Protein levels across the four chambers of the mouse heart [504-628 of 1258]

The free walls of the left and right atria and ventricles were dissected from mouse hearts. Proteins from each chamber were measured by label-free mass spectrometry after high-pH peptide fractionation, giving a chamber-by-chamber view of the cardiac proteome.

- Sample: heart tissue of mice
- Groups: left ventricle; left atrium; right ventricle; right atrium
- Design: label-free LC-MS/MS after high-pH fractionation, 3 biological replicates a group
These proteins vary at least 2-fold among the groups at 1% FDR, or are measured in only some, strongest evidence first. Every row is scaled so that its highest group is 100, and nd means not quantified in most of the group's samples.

- Vps35, Vacuolar protein sorting-associated protein 35: left ventricle = 32, left atrium = 100, right ventricle = 48, right atrium = 89
- Dnajc28, DnaJ homolog subfamily C member 28: left ventricle = 100, left atrium = 48, right ventricle = 89, right atrium = 34
- Bnip3, BCL2/adenovirus E1B 19 kDa protein-interacting protein 3: left ventricle = 100, left atrium = 27, right ventricle = 76, right atrium = 29
- Clpp, ATP-dependent Clp protease proteolytic subunit, mitochondrial: left ventricle = 100, left atrium = 30, right ventricle = 83, right atrium = 33
- Rpl3, Large ribosomal subunit protein uL3: left ventricle = 44, left atrium = 100, right ventricle = 42, right atrium = 89
- Timm44, Mitochondrial import inner membrane translocase subunit TIM44: left ventricle = 100, left atrium = 50, right ventricle = 92, right atrium = 39
- Elp1, Elongator complex protein 1: left ventricle = 29, left atrium = 100, right ventricle = 58, right atrium = 83
- Alox5, Polyunsaturated fatty acid 5-lipoxygenase: left ventricle = 29, left atrium = 100, right ventricle = 84, right atrium = 70
- Lypla1, Acyl-protein thioesterase 1: left ventricle = 100, left atrium = 37, right ventricle = 71, right atrium = 33
- Timm22, Mitochondrial import inner membrane translocase subunit Tim22: left ventricle = 84, left atrium = 33, right ventricle = 100, right atrium = 36
- Mrpl42, Large ribosomal subunit protein mL42: left ventricle = 88, left atrium = 51, right ventricle = 100, right atrium = 26
- Mcur1, Mitochondrial calcium uniporter regulator 1: left ventricle = 57, left atrium = 34, right ventricle = 100, right atrium = 33
- Fam162a, Protein FAM162A: left ventricle = 70, left atrium = 41, right ventricle = 100, right atrium = 44
- Vcam1, vascular cell adhesion molecule 1: left ventricle = 35, left atrium = 74, right ventricle = 31, right atrium = 100
- Ptma, Prothymosin alpha: left ventricle = 37, left atrium = 100, right ventricle = 50, right atrium = 100
- Uqcr10, Cytochrome b-c1 complex subunit 9: left ventricle = 22, left atrium = 58, right ventricle = 100, right atrium = 41
- C8g, Complement component C8 gamma chain: left ventricle = 31, left atrium = 100, right ventricle = 40, right atrium = 100
- Gfm2, Ribosome-releasing factor 2, mitochondrial: left ventricle = 97, left atrium = 42, right ventricle = 100, right atrium = 41
- Hmgcs2, Hydroxymethylglutaryl-CoA synthase, mitochondrial: left ventricle = 43, left atrium = 21, right ventricle = 100, right atrium = 30
- Atp5f1a, ATP synthase F(1) complex subunit alpha, mitochondrial: left ventricle = 90, left atrium = 37, right ventricle = 100, right atrium = 39
- Pdhx, Pyruvate dehydrogenase protein X component, mitochondrial: left ventricle = 100, left atrium = 46, right ventricle = 93, right atrium = 41
- Gpd1l, Glycerol-3-phosphate dehydrogenase 1-like protein: left ventricle = 100, left atrium = 42, right ventricle = 97, right atrium = 37
- Slc25a20, Mitochondrial carnitine/acylcarnitine carrier protein: left ventricle = 27, left atrium = 44, right ventricle = 100, right atrium = 35
- Lrpprc, Leucine-rich PPR motif-containing protein, mitochondrial: left ventricle = 72, left atrium = 49, right ventricle = 100, right atrium = 43
- Gfm1, Elongation factor G, mitochondrial: left ventricle = 100, left atrium = 47, right ventricle = 81, right atrium = 41
- Qsox1, Sulfhydryl oxidase 1: left ventricle = 33, left atrium = 87, right ventricle = 42, right atrium = 100
- Aco2, Aconitate hydratase, mitochondrial: left ventricle = 84, left atrium = 43, right ventricle = 100, right atrium = 44
- Ndufv3, NADH dehydrogenase (ubiquinone) flavoprotein 3: left ventricle = 67, left atrium = 37, right ventricle = 100, right atrium = 32
- Ubxn8, UBX domain protein 8: left ventricle = 21, left atrium = 100, right ventricle = nd, right atrium = 100
- Cox7a1, Cytochrome c oxidase subunit 7A1, mitochondrial: left ventricle = 20, left atrium = 29, right ventricle = 100, right atrium = 20
- S100a1, S100 calcium binding protein A1: left ventricle = 60, left atrium = 29, right ventricle = 100, right atrium = 33
- Carhsp1, Calcium-regulated heat stable protein 1: left ventricle = 35, left atrium = 70, right ventricle = 28, right atrium = 100
- Slc12a4, Solute carrier family 12 member 4: left ventricle = 29, left atrium = 100, right ventricle = 39, right atrium = 93
- Pecr, Peroxisomal trans-2-enoyl-CoA reductase: left ventricle = 100, left atrium = 37, right ventricle = 96, right atrium = 34
- Gmppa, Mannose-1-phosphate guanylyltransferase regulatory subunit alpha: left ventricle = 35, left atrium = 86, right ventricle = 45, right atrium = 100
- Usp13, Ubiquitin carboxyl-terminal hydrolase 13: left ventricle = 100, left atrium = 22, right ventricle = 59, right atrium = nd
- Hmgb2, High mobility group protein B2: left ventricle = 100, left atrium = 37, right ventricle = 81, right atrium = 35
- Hnrnpul2, Heterogeneous nuclear ribonucleoprotein U-like protein 2: left ventricle = 49, left atrium = 87, right ventricle = 34, right atrium = 100
- Efemp1, EGF-containing fibulin-like extracellular matrix protein 1: left ventricle = 34, left atrium = 90, right ventricle = 35, right atrium = 100
- Ndufa7, NADH dehydrogenase [ubiquinone] 1 alpha subcomplex subunit 7: left ventricle = 53, left atrium = 33, right ventricle = 100, right atrium = 27
- Slc25a1, Tricarboxylate transport protein, mitochondrial: left ventricle = 21, left atrium = 82, right ventricle = 44, right atrium = 100
- Me3, NADP-dependent malic enzyme, mitochondrial: left ventricle = 91, left atrium = 60, right ventricle = 100, right atrium = 37
- Slc3a2, Amino acid transporter heavy chain SLC3A2: left ventricle = 31, left atrium = 68, right ventricle = 31, right atrium = 100
- Fam136a, Protein FAM136A: left ventricle = 77, left atrium = 33, right ventricle = 100, right atrium = 35
- Sccpdh, Saccharopine dehydrogenase-like oxidoreductase: left ventricle = 100, left atrium = 45, right ventricle = 97, right atrium = 41
- Xpnpep2, Xaa-Pro aminopeptidase 2: left ventricle = nd, left atrium = 100, right ventricle = nd, right atrium = 27
- Clpb, Mitochondrial disaggregase: left ventricle = 100, left atrium = 44, right ventricle = 95, right atrium = 37
- Nucks1, Nuclear ubiquitous casein and cyclin-dependent kinase substrate 1: left ventricle = 58, left atrium = 17, right ventricle = 100, right atrium = 22
- Eml2, Echinoderm microtubule-associated protein-like 2: left ventricle = 36, left atrium = 74, right ventricle = 56, right atrium = 100
- Acot8, Acyl-coenzyme A thioesterase 8: left ventricle = 63, left atrium = 32, right ventricle = 100, right atrium = 34
- Ccdc124, Coiled-coil domain-containing protein 124: left ventricle = 100, left atrium = 46, right ventricle = 68, right atrium = 28
- Zbtb20, Zinc finger and BTB domain-containing protein 20: left ventricle = 26, left atrium = 100, right ventricle = 37, right atrium = 92
- Kif16b, Kinesin-like protein KIF16B: left ventricle = 100, left atrium = 37, right ventricle = 54, right atrium = 27
- Ptges2, Prostaglandin E synthase 2: left ventricle = 77, left atrium = 37, right ventricle = 100, right atrium = 39
- Nipsnap2, glioblastoma amplified sequence: left ventricle = 85, left atrium = 43, right ventricle = 100, right atrium = 40
- Aup1, Lipid droplet-regulating VLDL assembly factor AUP1: left ventricle = 59, left atrium = 88, right ventricle = 26, right atrium = 100
- Mrpl43, mitochondrial ribosomal protein L43: left ventricle = 100, left atrium = 44, right ventricle = 62, right atrium = 31
- Pon1, Serum paraoxonase/arylesterase 1: left ventricle = 22, left atrium = 71, right ventricle = 32, right atrium = 100
- Mrpl53, Large ribosomal subunit protein mL53: left ventricle = 100, left atrium = 40, right ventricle = 84, right atrium = 34
- Oxnad1, Oxidoreductase NAD-binding domain-containing protein 1: left ventricle = 89, left atrium = 41, right ventricle = 100, right atrium = 46
- Ogn, Mimecan: left ventricle = 32, left atrium = 50, right ventricle = 67, right atrium = 100
- Cox5a, Cytochrome c oxidase subunit 5A, mitochondrial: left ventricle = 58, left atrium = 44, right ventricle = 100, right atrium = 38
- Myoz2, Myozenin-2: left ventricle = 23, left atrium = 100, right ventricle = 59, right atrium = 90
- Dlat, Dihydrolipoyllysine-residue acetyltransferase component of pyruvate dehydrogenase complex, mitochondrial: left ventricle = 96, left atrium = 54, right ventricle = 100, right atrium = 44
- Fry, Protein furry homolog: left ventricle = 28, left atrium = 100, right ventricle = 44, right atrium = 89
- Mrpl54, Large ribosomal subunit protein mL54: left ventricle = 100, left atrium = 39, right ventricle = 72, right atrium = 30
- Arhgap1, Rho GTPase activating protein 1: left ventricle = 43, left atrium = 88, right ventricle = 38, right atrium = 100
- Tcaim, T cell activation inhibitor, mitochondrial: left ventricle = 100, left atrium = 46, right ventricle = 72, right atrium = 25
- Ergic3, Endoplasmic reticulum-Golgi intermediate compartment protein 3: left ventricle = 40, left atrium = 99, right ventricle = 30, right atrium = 100
- Atp5po, ATP synthase peripheral stalk subunit OSCP, mitochondrial: left ventricle = 92, left atrium = 41, right ventricle = 100, right atrium = 41
- Ecsit, ECSIT homolog (Drosophila): left ventricle = 95, left atrium = 43, right ventricle = 100, right atrium = 39
- Chchd3, MICOS complex subunit Mic19: left ventricle = 49, left atrium = 41, right ventricle = 100, right atrium = 30
- Pgm1, Phosphoglucomutase-1: left ventricle = 88, left atrium = 48, right ventricle = 100, right atrium = 43
- Ndufa10, NADH dehydrogenase [ubiquinone] 1 alpha subcomplex subunit 10, mitochondrial: left ventricle = 50, left atrium = 31, right ventricle = 100, right atrium = 35
- Scp2, Sterol carrier protein 2: left ventricle = 100, left atrium = 42, right ventricle = 98, right atrium = 34
- Acot7, Cytosolic acyl coenzyme A thioester hydrolase: left ventricle = 100, left atrium = 38, right ventricle = 88, right atrium = 46
- Romo1, Reactive oxygen species modulator 1: left ventricle = 40, left atrium = 20, right ventricle = 100, right atrium = 22
- Npc2, NPC intracellular cholesterol transporter 2: left ventricle = 66, left atrium = 84, right ventricle = 32, right atrium = 100
- Echdc3, Enoyl-CoA hydratase domain-containing protein 3, mitochondrial: left ventricle = 100, left atrium = 49, right ventricle = 91, right atrium = 37
- Mecr, Enoyl-[acyl-carrier-protein] reductase, mitochondrial: left ventricle = 99, left atrium = 49, right ventricle = 100, right atrium = 44
- Nrap, Nebulin-related-anchoring protein: left ventricle = 100, left atrium = 48, right ventricle = 79, right atrium = 36
- Dmac2l, ATP synthase subunit s, mitochondrial: left ventricle = 100, left atrium = 43, right ventricle = 90, right atrium = 39
- Etfa, Electron transfer flavoprotein subunit alpha, mitochondrial: left ventricle = 100, left atrium = 42, right ventricle = 98, right atrium = 38
- Itih3, Inter-alpha-trypsin inhibitor heavy chain H3: left ventricle = 32, left atrium = 100, right ventricle = 22, right atrium = 77
- Smim20, small integral membrane protein 20: left ventricle = 42, left atrium = 28, right ventricle = 100, right atrium = 31
- Akr7a2, Aflatoxin B1 aldehyde reductase member 2: left ventricle = 95, left atrium = 38, right ventricle = 100, right atrium = 38
- Pcsk1n, ProSAAS: left ventricle = 27, left atrium = 44, right ventricle = 49, right atrium = 100
- Slc25a11, Mitochondrial 2-oxoglutarate/malate carrier protein: left ventricle = 32, left atrium = 48, right ventricle = 100, right atrium = 44
- Gpx7, Glutathione peroxidase 7: left ventricle = 31, left atrium = 100, right ventricle = 40, right atrium = 99
- Golm1, Golgi membrane protein 1: left ventricle = nd, left atrium = 100, right ventricle = 30, right atrium = 87
- Cyth1, Cytohesin-1: left ventricle = 100, left atrium = 32, right ventricle = 54, right atrium = 24
- Ank1, ankyrin 1, erythroid: left ventricle = 22, left atrium = 77, right ventricle = 33, right atrium = 100
- Cacna1c, calcium channel, voltage-dependent, L type, alpha 1C subunit: left ventricle = 64, left atrium = 34, right ventricle = 100, right atrium = 32
- Lclat1, Lysocardiolipin acyltransferase 1: left ventricle = 100, left atrium = 35, right ventricle = 57, right atrium = 31
- Mrpl19, Large ribosomal subunit protein bL19m: left ventricle = 100, left atrium = 57, right ventricle = 98, right atrium = 36
- Mrpl57, Large ribosomal subunit protein mL63: left ventricle = 100, left atrium = 36, right ventricle = 93, right atrium = 29
- Lyrm4, LYR motif-containing protein 4: left ventricle = 100, left atrium = 40, right ventricle = 71, right atrium = 40
- Atxn10, Ataxin-10: left ventricle = 37, left atrium = 94, right ventricle = 48, right atrium = 100
- Rps7, Small ribosomal subunit protein eS7: left ventricle = 100, left atrium = 51, right ventricle = 74, right atrium = 38
- Casq2, Calsequestrin-2: left ventricle = 76, left atrium = 44, right ventricle = 100, right atrium = 43
- Add1, Alpha-adducin: left ventricle = 42, left atrium = 83, right ventricle = 47, right atrium = 100
- Actn2, Alpha-actinin-2: left ventricle = 32, left atrium = 93, right ventricle = 67, right atrium = 100
- Eif4a2, Eukaryotic initiation factor 4A-II: left ventricle = 30, left atrium = 100, right ventricle = 98, right atrium = 82
- Akap1, A-kinase anchor protein 1, mitochondrial: left ventricle = 71, left atrium = 43, right ventricle = 100, right atrium = 33
- Idh3a, Isocitrate dehydrogenase [NAD] subunit alpha, mitochondrial: left ventricle = 87, left atrium = 44, right ventricle = 100, right atrium = 45
- Mrpl2, Large ribosomal subunit protein uL2m: left ventricle = 72, left atrium = 45, right ventricle = 100, right atrium = 35
- Dap3, death associated protein 3: left ventricle = 100, left atrium = 53, right ventricle = 91, right atrium = 42
- Ldhb, L-lactate dehydrogenase B chain: left ventricle = 100, left atrium = 42, right ventricle = 96, right atrium = 45
- Man2b2, Epididymis-specific alpha-mannosidase: left ventricle = 34, left atrium = 97, right ventricle = 56, right atrium = 100
- Eps8, Epidermal growth factor receptor kinase substrate 8: left ventricle = 26, left atrium = 78, right ventricle = 30, right atrium = 100
- Csad, Cysteine sulfinic acid decarboxylase: left ventricle = 42, left atrium = 56, right ventricle = 36, right atrium = 100
- Perm1, PGC-1 and ERR-induced regulator in muscle protein 1: left ventricle = 78, left atrium = 47, right ventricle = 100, right atrium = 37
- Ces1c, Carboxylesterase 1C: left ventricle = 29, left atrium = 80, right ventricle = 40, right atrium = 100
- Hspd1, 60 kDa heat shock protein, mitochondrial: left ventricle = 100, left atrium = 54, right ventricle = 100, right atrium = 46
- Ecm1, Extracellular matrix protein 1: left ventricle = 32, left atrium = 62, right ventricle = 35, right atrium = 100
- Mrpl39, Large ribosomal subunit protein mL39: left ventricle = 100, left atrium = 52, right ventricle = 79, right atrium = 36
- Slc25a24, Mitochondrial adenyl nucleotide antiporter SLC25A24: left ventricle = 24, left atrium = 72, right ventricle = 39, right atrium = 100
- Serhl, Serine hydrolase-like protein: left ventricle = 100, left atrium = 37, right ventricle = 69, right atrium = 34
- Abhd16a, Phosphatidylserine lipase ABHD16A: left ventricle = 36, left atrium = 82, right ventricle = 45, right atrium = 100
- Isoc1, Isochorismatase domain-containing protein 1: left ventricle = 40, left atrium = 98, right ventricle = 74, right atrium = 100
- Cdnf, Cerebral dopamine neurotrophic factor: left ventricle = 100, left atrium = 44, right ventricle = 83, right atrium = 34
- Cmbl, Carboxymethylenebutenolidase homolog: left ventricle = 95, left atrium = 45, right ventricle = 100, right atrium = 34
- Dysf, Dysferlin: left ventricle = 83, left atrium = 70, right ventricle = 100, right atrium = 45
- Cdh13, Cadherin-13: left ventricle = 44, left atrium = 77, right ventricle = 45, right atrium = 100
- Pltp, Phospholipid transfer protein: left ventricle = 28, left atrium = 68, right ventricle = 39, right atrium = 100